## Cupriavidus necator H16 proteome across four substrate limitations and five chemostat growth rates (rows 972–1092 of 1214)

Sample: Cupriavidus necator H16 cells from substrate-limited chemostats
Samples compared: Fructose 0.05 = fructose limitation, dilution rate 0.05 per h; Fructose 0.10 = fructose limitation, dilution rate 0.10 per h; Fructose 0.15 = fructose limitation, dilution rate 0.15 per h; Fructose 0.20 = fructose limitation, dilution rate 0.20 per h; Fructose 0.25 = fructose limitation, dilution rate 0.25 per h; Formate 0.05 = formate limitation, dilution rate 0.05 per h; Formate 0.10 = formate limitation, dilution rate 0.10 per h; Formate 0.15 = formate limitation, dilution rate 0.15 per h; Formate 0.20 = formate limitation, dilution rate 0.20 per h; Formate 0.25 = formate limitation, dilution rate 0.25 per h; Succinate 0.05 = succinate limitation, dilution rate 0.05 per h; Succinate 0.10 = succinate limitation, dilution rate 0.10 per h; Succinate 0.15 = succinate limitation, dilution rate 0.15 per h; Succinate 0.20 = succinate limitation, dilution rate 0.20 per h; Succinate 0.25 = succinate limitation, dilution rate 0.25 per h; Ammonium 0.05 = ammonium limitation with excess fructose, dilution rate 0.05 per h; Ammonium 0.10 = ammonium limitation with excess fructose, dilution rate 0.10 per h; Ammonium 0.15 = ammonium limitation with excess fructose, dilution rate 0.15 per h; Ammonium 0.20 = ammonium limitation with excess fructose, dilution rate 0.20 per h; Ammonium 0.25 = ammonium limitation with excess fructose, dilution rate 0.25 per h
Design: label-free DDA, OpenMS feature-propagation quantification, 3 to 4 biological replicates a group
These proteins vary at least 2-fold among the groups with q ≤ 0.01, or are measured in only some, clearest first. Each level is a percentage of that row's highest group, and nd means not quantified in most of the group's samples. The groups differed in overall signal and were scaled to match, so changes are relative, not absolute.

| gene | accession | protein name | Fructose 0.05 | Fructose 0.10 | Fructose 0.15 | Fructose 0.20 | Fructose 0.25 | Formate 0.05 | Formate 0.10 | Formate 0.15 | Formate 0.20 | Formate 0.25 | Succinate 0.05 | Succinate 0.10 | Succinate 0.15 | Succinate 0.20 | Succinate 0.25 | Ammonium 0.05 | Ammonium 0.10 | Ammonium 0.15 | Ammonium 0.20 | Ammonium 0.25 |
| --- | --- | --- | --- | --- | --- | --- | --- | --- | --- | --- | --- | --- | --- | --- | --- | --- | --- | --- | --- | --- | --- | --- |
| trpB | Q0K8H5 | Tryptophan synthase beta chain | 29 | 45 | 50 | 49 | 42 | 63 | 73 | 66 | 100 | 91 | 40 | 40 | 49 | 65 | 36 | 41 | 63 | 68 | 73 | 74 |
| purH | Q0KEC0 | Bifunctional purine biosynthesis protein PurH | 41 | 48 | 53 | 59 | 67 | 49 | 58 | 74 | 65 | 100 | 44 | 54 | 66 | 71 | 75 | 46 | 37 | 40 | 65 | 65 |
| fnr3 | Q0K9B3 | Fumarate/nitrate reduction transcriptional regulator Fnr | 53 | 57 | 62 | 73 | 78 | 45 | 54 | 72 | 72 | 64 | 52 | 78 | 89 | 86 | 100 | 60 | 56 | 47 | 42 | 41 |
| H16_B0356 | Q0K4B8 | Acyl-CoA dehydrogenase | 53 | 53 | 37 | 18 | 41 | 85 | 80 | 100 | 86 | 86 | 51 | 69 | 61 | 81 | 47 | 40 | 49 | 50 | 62 | 65 |
| H16_A2803 | Q0K7Y9 | Class I SAM-dependent methyltransferase | 100 | 73 | 59 | 38 | 41 | 97 | 81 | 56 | 36 | 38 | 98 | 74 | 55 | 44 | 30 | 75 | 82 | 45 | 37 | 36 |
| pilN | Q7WWZ1 | Putative component of type II secretion apparatus | 40 | 42 | 21 | 44 | 48 | 38 | 24 | 44 | 38 | 63 | 40 | 44 | 47 | 31 | 46 | 54 | 85 | 80 | 100 | 90 |
| clpX | Q0KBK3 | ATP-dependent Clp protease ATP-binding subunit ClpX | 36 | 45 | 66 | 80 | 86 | 65 | 85 | 100 | 95 | 88 | 56 | 66 | 80 | 78 | 86 | 54 | 74 | 71 | 74 | 78 |
| apbA3 | Q0K0C3 | 2-dehydropantoate 2-reductase | 18 | 21 | 24 | 22 | 29 | 60 | 50 | 87 | 100 | 71 | 32 | 42 | 42 | 52 | 70 | 66 | 42 | 77 | 41 | 55 |
| H16_A0204 | Q0KF65 | Copper chaperone PCu(A)C | 71 | 42 | 48 | 100 | 43 | 53 | 62 | 75 | 73 | 84 | 35 | 40 | 36 | 30 | 20 | 64 | 63 | 70 | 54 | 62 |
| H16_B0066 | Q0K552 | Probable extra-cytoplasmic solute receptor | 100 | 51 | 46 | 45 | 36 | 69 | 39 | 40 | 28 | 34 | 66 | 49 | 44 | 46 | 40 | 50 | 47 | 43 | 22 | 36 |
| H16_B1582 | Q0K0V5 | DUF1254 domain-containing protein | 100 | 81 | 58 | 41 | 44 | 77 | 69 | 58 | 52 | 57 | 69 | 47 | 45 | 40 | 40 | 68 | 73 | 67 | 60 | 62 |
| H16_A0759 | Q0KDL4 | ABC-type transporter, periplasmic component: FeTfamily | 72 | 65 | 100 | 45 | 25 | 32 | 46 | 43 | 57 | 43 | 54 | 63 | 62 | 46 | 18 | 30 | 39 | 36 | 29 | 37 |
| cafA2 | Q0K8K8 | Ribonuclease E | 36 | 42 | 42 | 84 | 76 | 50 | 55 | 56 | 57 | 62 | 47 | 53 | 58 | 49 | 95 | 65 | 70 | 71 | 100 | 91 |
| gltX | Q0K926 | Glutamate--tRNA ligase | 50 | 66 | 78 | 74 | 87 | 38 | 47 | 59 | 63 | 73 | 45 | 56 | 67 | 74 | 100 | 66 | 73 | 81 | 89 | 99 |
| H16_A3548 | Q0K5W4 | HD domain-containing protein | 100 | 97 | 67 | 26 | 42 | 100 | 63 | 61 | 52 | 46 | 70 | 46 | 54 | 49 | 22 | 33 | 24 | 38 | 52 | 46 |
| phnD2 | Q0K4I0 | ABC-type transporter, periplasmic component: PhnT family | 100 | 45 | 44 | 39 | 29 | 40 | 36 | 26 | 32 | 29 | 43 | 37 | 36 | 29 | 22 | 60 | 42 | 40 | 33 | 32 |
| H16_A1360 | Q0KBX3 | Probable extra-cytoplasmic solute receptor | 82 | 68 | 100 | 74 | 70 | 66 | 63 | 60 | 83 | 76 | 64 | 65 | 74 | 80 | 29 | 39 | 39 | 46 | 81 | 91 |
| H16_B1183 | Q0K200 | Transcriptional regulator | 47 | 38 | 34 | 26 | 25 | 100 | 82 | 39 | 31 | 42 | 67 | 73 | 62 | 76 | 38 | 16 | 33 | 20 | 52 | 35 |
| H16_A1884 | Q0KAI6 | Dehydrogenase, PQQ dependent | 97 | 94 | 100 | 92 | 57 | 54 | 45 | 43 | 37 | 39 | 59 | 59 | 59 | 45 | 26 | 28 | 28 | 25 | 31 | 31 |
| wrbA1 | Q0KC22 | Flavoprotein WrbA | 54 | 65 | 55 | 95 | 39 | 77 | 95 | 91 | 46 | 79 | 71 | 76 | 99 | 75 | 100 | 57 | 50 | 40 | 32 | 26 |
| hoxK | P31892 | Uptake hydrogenase small subunit | 75 | 100 | 83 | 68 | 44 | 50 | 47 | 49 | 57 | 60 | 50 | 57 | 63 | 48 | 28 | 53 | 61 | 53 | 45 | 44 |
| pdhL | Q0KBV8 | Dihydrolipoyl dehydrogenase | 27 | 26 | 35 | 47 | 43 | 35 | 35 | 49 | 38 | 44 | 42 | 44 | 44 | 60 | 100 | 66 | 59 | 53 | 30 | 36 |
| H16_A2643 | Q0K8E6 | Spermidine synthase | 24 | 37 | 41 | 57 | 62 | 24 | 33 | 92 | 50 | 68 | 26 | 60 | 42 | 58 | 100 | 28 | 32 | 45 | 47 | 60 |
| argH | Q0K7M0 | Argininosuccinate lyase | 45 | 38 | 62 | 68 | 77 | 34 | 32 | 62 | 61 | 53 | 35 | 44 | 48 | 46 | 69 | 45 | 46 | 61 | 100 | 78 |
| H16_B2308 | Q0JYT4 | Probable extra-cytoplasmic solute receptor | 67 | 58 | 59 | 46 | 49 | 93 | 53 | 42 | 23 | 28 | 89 | 69 | 55 | 68 | 31 | 91 | 100 | 68 | 31 | 37 |
| H16_A3594 | Q0K5R9 | Enoyl-CoA hydratase | 61 | 88 | 76 | 74 | 68 | 74 | 100 | 86 | 63 | 73 | 77 | 94 | 77 | 87 | 60 | 31 | 68 | 46 | 56 | 50 |
| cpaE2 | Q0K4T7 | Flp pilus assembly ATPase | 58 | 54 | 60 | 100 | 77 | 58 | 91 | 97 | 95 | 87 | 39 | 62 | 66 | 68 | 92 | 31 | 51 | 58 | 57 | 57 |
| ackA | Q0K0Q9 | Acetate kinase | 100 | 57 | 62 | 27 | 41 | 92 | 45 | 29 | 28 | 42 | 85 | 75 | 72 | 48 | 39 | 46 | 50 | 41 | 52 | 44 |
| rplI | Q0K9E8 | Large ribosomal subunit protein bL9 | 46 | 49 | 51 | 53 | 51 | 36 | 43 | 40 | 61 | 69 | 33 | 46 | 54 | 48 | 73 | 38 | 60 | 77 | 100 | 100 |
| H16_A0065 | Q0KFK4 | Glutathione peroxidase | 100 | 49 | 40 | 40 | 44 | 54 | 39 | 28 | 34 | 34 | 54 | 36 | 49 | 27 | 22 | 57 | 48 | 45 | 34 | 27 |
| H16_B1340 | Q0K1J4 | NADPH:quinone reductase or related Zn-dependent oxidoreductase | 26 | 31 | 22 | 28 | 20 | 68 | 64 | 100 | 85 | 69 | 40 | 23 | 23 | 36 | 30 | 47 | 39 | 54 | 24 | 18 |
| H16_B0580 | Q0K3P7 | Acyl-CoA dehydrogenase | 100 | 61 | 68 | 50 | 42 | 91 | 63 | 47 | 40 | 30 | 65 | 80 | 83 | 46 | 28 | 50 | 34 | 31 | 39 | 42 |
| H16_A2588 | Q0K8K0 | Hypothetical membrane spanning protein | 67 | 100 | 48 | 36 | 35 | 29 | 28 | 22 | 25 | 26 | 36 | 34 | 42 | 33 | 26 | 53 | 38 | 32 | 30 | 34 |
| folE2 | Q0K861 | GTP cyclohydrolase FolE2 | 27 | 38 | 42 | 47 | 61 | 36 | 50 | 65 | 57 | 70 | 42 | 50 | 54 | 48 | 94 | 49 | 85 | 86 | 75 | 100 |
| trpE | Q0K6I3 | Anthranilate synthase component 1 | 28 | 30 | 39 | 58 | 64 | 39 | 43 | 61 | 47 | 79 | 33 | 34 | 39 | 71 | 100 | 28 | 31 | 39 | 71 | 56 |
| rnfB | Q0KCI2 | Electron transport complex subunit RsxB | 21 | 32 | 61 | 93 | 90 | 32 | 31 | 35 | 60 | 60 | 18 | 31 | 29 | 32 | 56 | 53 | 78 | 47 | 100 | 75 |
| nadK | Q0KCJ8 | NAD kinase | 40 | 53 | 43 | 55 | 40 | 93 | 76 | 98 | 69 | 68 | 92 | 78 | 80 | 100 | 100 | 37 | 40 | 40 | 30 | 42 |
| pfs | Q0K6G5 | adenosylhomocysteine nucleosidase | 55 | 62 | 37 | 34 | 38 | 87 | 71 | 78 | 80 | 74 | 57 | 49 | 46 | 49 | 25 | 70 | 100 | 78 | 47 | 55 |
| H16_A1890 | Q0KAI0 | Probable extra-cytoplasmic solute receptor | 100 | 49 | 89 | 77 | 32 | 59 | 65 | 22 | 32 | 48 | 35 | 39 | 38 | 31 | 17 | 63 | 52 | 48 | 35 | 89 |
| gltR2 | Q0KDT2 | Response regulator of C4-dicarboxylate transportsystem | 33 | 44 | 66 | 96 | 69 | 25 | 37 | 35 | 52 | 30 | 42 | 41 | 41 | 56 | 89 | 47 | 55 | 41 | 100 | 52 |
| H16_B1277 | Q0K1Q7 | Hypothetical membrane associated protein | 100 | 89 | 46 | 24 | 44 | 73 | 72 | 55 | 35 | 44 | 90 | 67 | 43 | 28 | 17 | 62 | 54 | 64 | 38 | 31 |
| mscL | Q0K6A4 | Large-conductance mechanosensitive channel | 38 | 38 | 30 | 34 | 35 | 67 | 49 | 70 | 49 | 56 | 60 | 61 | 63 | 58 | 100 | 24 | 23 | 24 | 32 | 32 |
| H16_A1273 | Q0KC58 | DUF2950 domain-containing protein | 97 | 47 | 34 | 19 | 24 | 67 | 54 | 24 | 30 | 31 | 100 | 51 | 59 | 55 | 66 | 39 | 49 | 43 | 59 | 42 |
| H16_A0994 | Q0KCY4 | DUF342 domain-containing protein | 88 | 90 | 90 | 56 | 87 | 32 | 28 | 35 | 45 | 39 | 37 | 52 | 71 | 76 | 91 | 53 | 75 | 100 | 68 | 84 |
| fdwB | Q0K0I8 | NADH-quinone oxidoreductase subunit F | 29 | 22 | 42 | 38 | 33 | 30 | 38 | 51 | 84 | 100 | 29 | 30 | 40 | 35 | 45 | 71 | 86 | 71 | 72 | 73 |
| H16_A2378 | Q0K948 | Outer membrane protein (Porin) | 35 | 45 | 48 | 70 | 83 | 23 | 40 | 46 | 49 | 53 | 43 | 47 | 60 | 56 | 100 | 53 | 62 | 79 | 92 | 82 |
| H16_A0743 | Q0KDN0 | SDR family oxidoreductase | 75 | 75 | 71 | 63 | 63 | 100 | 89 | 73 | 58 | 56 | 92 | 92 | 75 | 81 | 48 | 42 | 38 | 40 | 45 | 45 |
| gcdH | Q0K7X5 | glutaryl-CoA dehydrogenase (ETF) | 35 | 41 | 29 | 28 | 29 | 56 | 49 | 100 | 87 | 82 | 39 | 39 | 33 | 32 | 31 | 46 | 40 | 34 | 39 | 34 |
| H16_A2036 | Q0KA35 | Membrane protease subunits, stomatin/prohibitin homologs | 100 | 76 | 41 | 60 | 53 | 75 | 42 | 30 | 36 | 30 | 63 | 60 | 57 | 39 | 34 | 45 | 45 | 40 | 40 | 33 |
| cobT | Q0K7H7 | Nicotinate-nucleotide--dimethylbenzimidazole phosphoribosyltransferase | 53 | 51 | 56 | 61 | 77 | 50 | 53 | 100 | 97 | 89 | 43 | 56 | 55 | 68 | 99 | 36 | 48 | 71 | 77 | 65 |
| hemL | Q0KDN9 | Glutamate-1-semialdehyde 2,1-aminomutase | 41 | 48 | 53 | 52 | 56 | 55 | 69 | 90 | 85 | 91 | 39 | 57 | 53 | 70 | 97 | 100 | 82 | 79 | 59 | 81 |
| H16_A0884 | Q0KD90 | Serine/threonine protein kinase | 27 | 40 | 39 | 52 | 43 | 51 | 75 | 80 | 100 | 53 | 49 | 91 | 61 | 78 | 93 | 41 | 20 | 38 | 42 | 22 |
| H16_A0472 | Q0KEE9 | ABC-type transporter, periplasmic component: PAAT family | 100 | 40 | 60 | 66 | 41 | 53 | 37 | 26 | 34 | 25 | 34 | 39 | 37 | 32 | 18 | 18 | 18 | 30 | 23 | 27 |
| maf | Q0KD65 | dTTP/UTP pyrophosphatase | 79 | 70 | 61 | 51 | 84 | 57 | 68 | 88 | 100 | 85 | 64 | 56 | 73 | 74 | 83 | 21 | 68 | 59 | 69 | 70 |
| dnaN | Q0KFR7 | Beta sliding clamp | 36 | 50 | 62 | 56 | 50 | 38 | 54 | 62 | 59 | 70 | 46 | 56 | 65 | 80 | 100 | 43 | 42 | 56 | 63 | 71 |
| dnaG | Q0K866 | DNA primase | 30 | 34 | 36 | 54 | 59 | 38 | 36 | 48 | 62 | 62 | 34 | 59 | 51 | 55 | 100 | 42 | 47 | 45 | 42 | 58 |
| rfaF1 | Q0K7R1 | Lipopolysaccharide heptosyltransferase 1 | 29 | 23 | 33 | 42 | 34 | 55 | 74 | 100 | 74 | 67 | 26 | 22 | 37 | 47 | 44 | 27 | 42 | 31 | 37 | 32 |
| pilY1 | Q0KEK2 | Pilus assembly protein PilY | 100 | 64 | 43 | 47 | 45 | 73 | 37 | 33 | 32 | 36 | 61 | 43 | 31 | 30 | 24 | 51 | 60 | 52 | 67 | 61 |
| H16_A3181 | Q0K6W5 | DUF2147 domain-containing protein | 100 | 94 | 83 | 58 | 25 | 75 | 67 | 51 | 44 | 42 | 82 | 61 | 60 | 49 | 31 | 52 | 47 | 56 | 34 | 45 |
| galM | Q0K7T1 | Aldose 1-epimerase | 40 | 40 | 40 | 46 | 55 | 45 | 53 | 45 | 54 | 62 | 38 | 37 | 49 | 43 | 58 | 87 | 100 | 76 | 62 | 67 |
| rfaF3 | Q0KE63 | lipopolysaccharide heptosyltransferase II | 26 | 31 | 36 | 37 | 54 | 34 | 35 | 42 | 58 | 61 | 19 | 23 | 27 | 58 | 56 | 25 | 31 | 40 | 100 | 57 |
| H16_A1121 | Q0KCK9 | C-type cytochrome | 100 | 73 | 58 | 36 | 50 | 86 | 70 | 65 | 58 | 56 | 85 | 72 | 69 | 58 | 35 | 58 | 34 | 49 | 42 | 44 |
| H16_A1328 | Q0KC03 | DctP family TRAP transporter solute-binding subunit | 100 | 88 | 72 | 33 | 47 | 70 | 69 | 59 | 58 | 68 | 82 | 80 | 74 | 65 | 25 | 43 | 54 | 55 | 54 | 57 |
| gloB1 | Q0KF79 | Hydroxyacylglutathione hydrolase | 26 | 49 | 42 | 100 | 72 | 22 | 26 | 33 | 26 | 22 | 32 | 39 | 38 | 21 | 57 | 71 | 53 | 54 | 65 | 40 |
| H16_B1585 | Q0K0V2 | YciI family protein | 100 | 71 | 72 | 38 | 43 | 77 | 50 | 44 | 41 | 26 | 63 | 50 | 37 | 41 | 29 | 59 | 47 | 44 | 93 | 44 |
| minD | Q0KFI4 | Septum site-determining protein MinD | 69 | 80 | 68 | 48 | 41 | 100 | 97 | 86 | 74 | 81 | 87 | 85 | 98 | 84 | 68 | 63 | 56 | 47 | 29 | 43 |
| hpf | P28613 | Ribosome hibernation promoting factor | 51 | 47 | 33 | 28 | 33 | 100 | 52 | 57 | 41 | 38 | 46 | 40 | 46 | 47 | 22 | 29 | 36 | 28 | 25 | 25 |
| H16_B1142 | Q0K241 | NADH:flavin oxidoreductase / NADH oxidase family | 87 | 79 | 52 | 57 | 47 | 98 | 80 | 61 | 46 | 47 | 84 | 66 | 61 | 62 | 36 | 100 | 93 | 66 | 47 | 51 |
| H16_B0159 | Q0K4W4 | Probable periplasmic serine endoprotease DegP-like | 61 | 65 | 72 | 56 | 61 | 22 | 30 | 31 | 39 | 38 | 61 | 56 | 64 | 70 | 66 | 40 | 53 | 48 | 100 | 91 |
| htpG | Q0K8D7 | Chaperone protein HtpG | 57 | 76 | 78 | 71 | 72 | 34 | 53 | 71 | 93 | 78 | 42 | 56 | 67 | 62 | 89 | 46 | 62 | 73 | 90 | 100 |
| folC | Q0K8H9 | Dihydrofolate synthase/folylpolyglutamate synthase | 27 | 31 | 39 | 100 | 73 | 37 | 45 | 58 | 64 | 76 | 27 | 38 | 59 | 53 | 79 | 35 | 74 | 63 | 87 | 81 |
| purK | Q0KE51 | N5-carboxyaminoimidazole ribonucleotide synthase | 35 | 43 | 51 | 62 | 61 | 43 | 50 | 67 | 67 | 66 | 41 | 56 | 64 | 80 | 100 | 42 | 59 | 58 | 62 | 57 |
| putA | Q0K5N3 | Bifunctional protein PutA | 32 | 40 | 43 | 100 | 49 | 53 | 52 | 34 | 30 | 25 | 29 | 41 | 41 | 44 | 90 | 29 | 44 | 37 | 37 | 40 |
| glcD2 | Q0KC24 | FAD-binding oxidoreductase | 25 | 75 | 84 | 88 | 66 | 63 | 100 | 69 | 86 | 80 | 43 | 70 | 49 | 70 | 97 | 34 | 79 | 66 | 86 | 95 |
| nagZ | Q0K8N8 | Beta-hexosaminidase | 27 | 49 | 38 | 46 | 74 | 45 | 54 | 74 | 68 | 66 | 41 | 40 | 52 | 72 | 80 | 73 | 100 | 79 | 75 | 87 |
| H16_A0058 | Q0KFL1 | DUF72 domain-containing protein | 92 | 73 | 73 | 69 | 53 | 78 | 70 | 50 | 41 | 34 | 76 | 64 | 45 | 45 | 22 | 100 | 43 | 61 | 65 | 65 |
| manC2 | Q0K7P0 | mannose-1-phosphate guanylyltransferase | 32 | 60 | 63 | 69 | 74 | 42 | 55 | 65 | 60 | 56 | 42 | 61 | 83 | 79 | 100 | 65 | 80 | 92 | 50 | 47 |
| H16_A0388 | Q0KEN3 | Lipopolysaccharide export system ATP-binding protein LptB | 100 | 51 | 50 | 45 | 51 | 62 | 56 | 45 | 54 | 50 | 64 | 67 | 59 | 53 | 56 | 39 | 35 | 41 | 45 | 51 |
| bamA | Q0KA24 | Outer membrane protein assembly factor BamA | 30 | 43 | 39 | 43 | 65 | 65 | 48 | 87 | 71 | 86 | 44 | 42 | 46 | 43 | 57 | 85 | 97 | 60 | 100 | 93 |
| H16_A0381 | Q0KEP0 | Nucleotide-binding protein H16_A0381 | 100 | 53 | 45 | 66 | 39 | 83 | 73 | 67 | 62 | 64 | 88 | 83 | 72 | 64 | 69 | 32 | 56 | 55 | 46 | 34 |
| mccF | Q0KAE8 | Muramoyltetrapeptide carboxypeptidase | 100 | 41 | 67 | 44 | 42 | 56 | 56 | 36 | 28 | 46 | 61 | 70 | 50 | 28 | 26 | 40 | 45 | 76 | 63 | 53 |
| trpS | Q0KEA6 | Tryptophan--tRNA ligase | 37 | 56 | 54 | 62 | 73 | 59 | 64 | 83 | 98 | 100 | 40 | 60 | 65 | 80 | 83 | 58 | 69 | 69 | 74 | 69 |
| rsmH | Q0K6L6 | Ribosomal RNA small subunit methyltransferase H | 47 | 40 | 37 | 31 | 26 | 60 | 63 | 47 | 55 | 40 | 44 | 35 | 35 | 29 | 22 | 100 | 61 | 50 | 44 | 38 |
| H16_A1919 | Q0KAF1 | Aldehyde dehydrogenase family protein | 76 | 80 | 90 | 83 | 66 | 70 | 83 | 65 | 63 | 58 | 78 | 99 | 91 | 100 | 58 | 40 | 45 | 60 | 73 | 68 |
| metH | Q0KFB8 | Methionine synthase | 50 | 43 | 62 | 56 | 40 | 33 | 49 | 71 | 54 | 76 | 44 | 63 | 73 | 100 | 100 | 41 | 42 | 52 | 26 | 60 |
| H16_B0501 | Q0K3X6 | ABC transporter ATP-binding protein | 37 | 47 | 43 | 57 | 46 | 52 | 55 | 55 | 41 | 48 | 73 | 77 | 100 | 98 | 22 | 41 | 40 | 41 | 60 | 47 |
| H16_B0727 | Q0K3A0 | Porin | 65 | 31 | 33 | 66 | 46 | 53 | 53 | 83 | 100 | 80 | 22 | 34 | 33 | 47 | 48 | 31 | 24 | 63 | 55 | 41 |
| greA2 | Q0K5Q7 | Nucleoside diphosphate kinase regulator | 36 | 48 | 44 | 34 | 29 | 100 | 93 | 70 | 60 | 56 | 55 | 43 | 53 | 47 | 61 | 30 | 29 | 38 | 50 | 34 |
| dac | Q0KEW8 | serine-type D-Ala-D-Ala carboxypeptidase | 29 | 31 | 37 | 42 | 47 | 27 | 37 | 54 | 59 | 56 | 35 | 44 | 49 | 41 | 85 | 40 | 61 | 68 | 67 | 100 |
| tdcB | Q0K3S3 | Threo-3-hydroxy-L-aspartate ammonia-lyase | 84 | 73 | 64 | 54 | 39 | 86 | 76 | 59 | 49 | 39 | 75 | 76 | 66 | 60 | 39 | 100 | 78 | 64 | 45 | 55 |
| groEL | Q0KDR7 | Chaperonin GroEL | 100 | 78 | 83 | 71 | 76 | 75 | 90 | 70 | 74 | 70 | 70 | 79 | 82 | 50 | 57 | 35 | 34 | 59 | 69 | 75 |
| H16_A1830 | Q0KAN8 | KfrA N-terminal DNA-binding domain-containing protein | 25 | 42 | 37 | 38 | 35 | 41 | 69 | 96 | 64 | 52 | 57 | 58 | 71 | 100 | 93 | 44 | 51 | 57 | 35 | 52 |
| murB | Q0K785 | UDP-N-acetylenolpyruvoylglucosamine reductase | 53 | 60 | 68 | 67 | 70 | 24 | 49 | 69 | 51 | 68 | 31 | 27 | 29 | 52 | 43 | 40 | 41 | 84 | 100 | 88 |
| icd3 | Q0K2G7 | Isocitrate dehydrogenase [NAD] | 35 | 72 | 61 | 63 | 64 | 48 | 42 | 37 | 28 | 27 | 63 | 59 | 64 | 47 | 30 | 84 | 57 | 47 | 100 | 51 |
| hypD | P31903 | Hydrogenase maturation factor HypD | 100 | 44 | 83 | 45 | 50 | 32 | 36 | 38 | 59 | 54 | 26 | 33 | 36 | 35 | 22 | 57 | 58 | 83 | 52 | 63 |
| ettA | Q0K6E2 | Energy-dependent translational throttle protein EttA | 31 | 42 | 47 | 49 | 66 | 46 | 60 | 80 | 76 | 83 | 43 | 58 | 61 | 59 | 100 | 50 | 56 | 56 | 56 | 59 |
| guaB | Q0KA41 | Inosine-5'-monophosphate dehydrogenase | 44 | 40 | 44 | 55 | 63 | 45 | 49 | 49 | 41 | 47 | 43 | 47 | 47 | 43 | 82 | 100 | 99 | 78 | 64 | 63 |
| lipA | Q0KFE6 | Lipoyl synthase | 42 | 39 | 57 | 100 | 85 | 28 | 51 | 37 | 61 | 59 | 48 | 41 | 48 | 54 | 65 | 39 | 38 | 46 | 44 | 63 |
| hcaD | Q0K5T8 | Flavocytochrome C | 100 | 83 | 70 | 48 | 39 | 76 | 63 | 59 | 47 | 44 | 69 | 72 | 67 | 51 | 34 | 63 | 52 | 54 | 38 | 41 |
| murF | Q0K6M0 | UDP-N-acetylmuramoyl-tripeptide--D-alanyl-D-alanine ligase | 80 | 67 | 46 | 49 | 33 | 81 | 74 | 53 | 51 | 46 | 81 | 72 | 72 | 60 | 60 | 100 | 64 | 69 | 44 | 49 |
| H16_A0432 | Q0KEI9 | Uncharacterized MobA-related protein | 100 | 50 | 34 | 42 | 30 | 82 | 43 | 45 | 28 | 30 | 77 | 60 | 38 | 43 | 53 | 67 | 38 | 43 | 39 | 37 |
| H16_B0920 | Q0K2R2 | Flavodoxin | 100 | 55 | 55 | 82 | 31 | 83 | 56 | 41 | 36 | 32 | 71 | 58 | 59 | 43 | 24 | 76 | 51 | 28 | 35 | 58 |
| H16_A3156 | Q0K6Z0 | CinA family protein | 95 | 76 | 61 | 51 | 29 | 86 | 80 | 60 | 63 | 57 | 100 | 81 | 70 | 59 | 47 | 81 | 64 | 50 | 44 | 50 |
| pyk1 | Q0KE55 | Pyruvate kinase | 35 | 41 | 41 | 59 | 56 | 66 | 70 | 73 | 100 | 57 | 50 | 53 | 65 | 64 | 78 | 87 | 64 | 63 | 72 | 64 |
| parB4 | Q0K5L9 | Chromosome partitioning protein ParB | 72 | 51 | 51 | 76 | 61 | 78 | 70 | 70 | 73 | 76 | 90 | 75 | 72 | 83 | 100 | 45 | 40 | 45 | 41 | 61 |
| serB1 | Q0KBN4 | Phosphoserine phosphatase | 37 | 44 | 68 | 49 | 66 | 27 | 38 | 42 | 63 | 53 | 25 | 36 | 56 | 71 | 100 | 37 | 47 | 39 | 71 | 71 |
| bioF | Q0KF88 | 8-amino-7-oxononanoate synthase | 25 | 60 | 66 | 65 | 84 | 35 | 47 | 72 | 62 | 80 | 24 | 62 | 57 | 100 | 55 | 25 | 39 | 37 | 62 | 51 |
| argJ | Q0K6N4 | Arginine biosynthesis bifunctional protein ArgJ | 49 | 50 | 47 | 50 | 51 | 100 | 75 | 66 | 58 | 56 | 57 | 67 | 57 | 75 | 82 | 49 | 48 | 44 | 46 | 42 |
| trhO | Q0KD76 | tRNA uridine(34) hydroxylase | 31 | 37 | 66 | 82 | 97 | 29 | 36 | 43 | 44 | 55 | 27 | 40 | 51 | 57 | 100 | 32 | 44 | 51 | 67 | 65 |
| pnp | Q0KCT4 | Polyribonucleotide nucleotidyltransferase | 42 | 50 | 73 | 72 | 92 | 57 | 75 | 88 | 79 | 91 | 63 | 71 | 81 | 97 | 100 | 86 | 93 | 97 | 99 | 91 |
| rsfS | Q0KD63 | Ribosomal silencing factor RsfS | 37 | 42 | 35 | 43 | 52 | 37 | 50 | 46 | 100 | 92 | 30 | 44 | 52 | 36 | 52 | 50 | 59 | 54 | 56 | 53 |
| H16_A1386 | Q0KBU9 | D-Alanyl-D-alanine carboxypeptidase | 38 | 31 | 47 | 90 | 61 | 37 | 35 | 39 | 44 | 58 | 44 | 54 | 52 | 52 | 100 | 47 | 58 | 32 | 64 | 73 |
| H16_A3529 | Q0K5Y3 | Acetyltransferase | 83 | 57 | 59 | 61 | 68 | 59 | 74 | 38 | 27 | 28 | 100 | 84 | 75 | 67 | 69 | 55 | 47 | 38 | 75 | 28 |
| katE1 | Q0K737 | Catalase | 100 | 73 | 65 | 57 | 54 | 36 | 43 | 28 | 41 | 30 | 55 | 51 | 50 | 37 | 57 | 36 | 45 | 45 | 55 | 54 |
| lon | Q0KBK2 | Lon protease | 42 | 29 | 41 | 45 | 59 | 39 | 50 | 51 | 64 | 51 | 36 | 45 | 49 | 46 | 79 | 43 | 41 | 58 | 100 | 91 |
| H16_A1663 | Q0KB29 | MarR family transcriptional regulator | 26 | 36 | 38 | 54 | 67 | 89 | 71 | 78 | 54 | 62 | 65 | 52 | 55 | 85 | 100 | 42 | 34 | 38 | 27 | 35 |
| oxyR | Q0K736 | LysR family transcriptional regulator | 42 | 48 | 57 | 67 | 100 | 34 | 42 | 53 | 61 | 64 | 35 | 37 | 48 | 47 | 66 | 56 | 94 | 77 | 71 | 66 |
| H16_B1105 | Q0K278 | M20/M25/M40 family metallo-hydrolase | 92 | 82 | 82 | 86 | 71 | 55 | 28 | 51 | 57 | 51 | 64 | 68 | 77 | 61 | 42 | 88 | 77 | 61 | 100 | 76 |
| argG | Q0JY61 | Argininosuccinate synthase | 41 | 55 | 54 | 58 | 65 | 62 | 68 | 70 | 81 | 78 | 48 | 53 | 55 | 61 | 100 | 51 | 67 | 72 | 71 | 78 |
| H16_A2404 | Q0K925 | Predicted esterase of the alpha-beta hydrolase superfamily | 26 | 41 | 46 | 54 | 31 | 80 | 49 | 75 | 98 | 92 | 48 | 51 | 42 | 59 | 79 | 39 | 68 | 75 | 100 | 70 |
| H16_A3134 | Q0K712 | 2-hydroxychromene-2-carboxylate isomerase | 63 | 79 | 55 | 40 | 45 | 100 | 75 | 60 | 51 | 36 | 84 | 70 | 69 | 84 | 39 | 39 | 56 | 55 | 44 | 51 |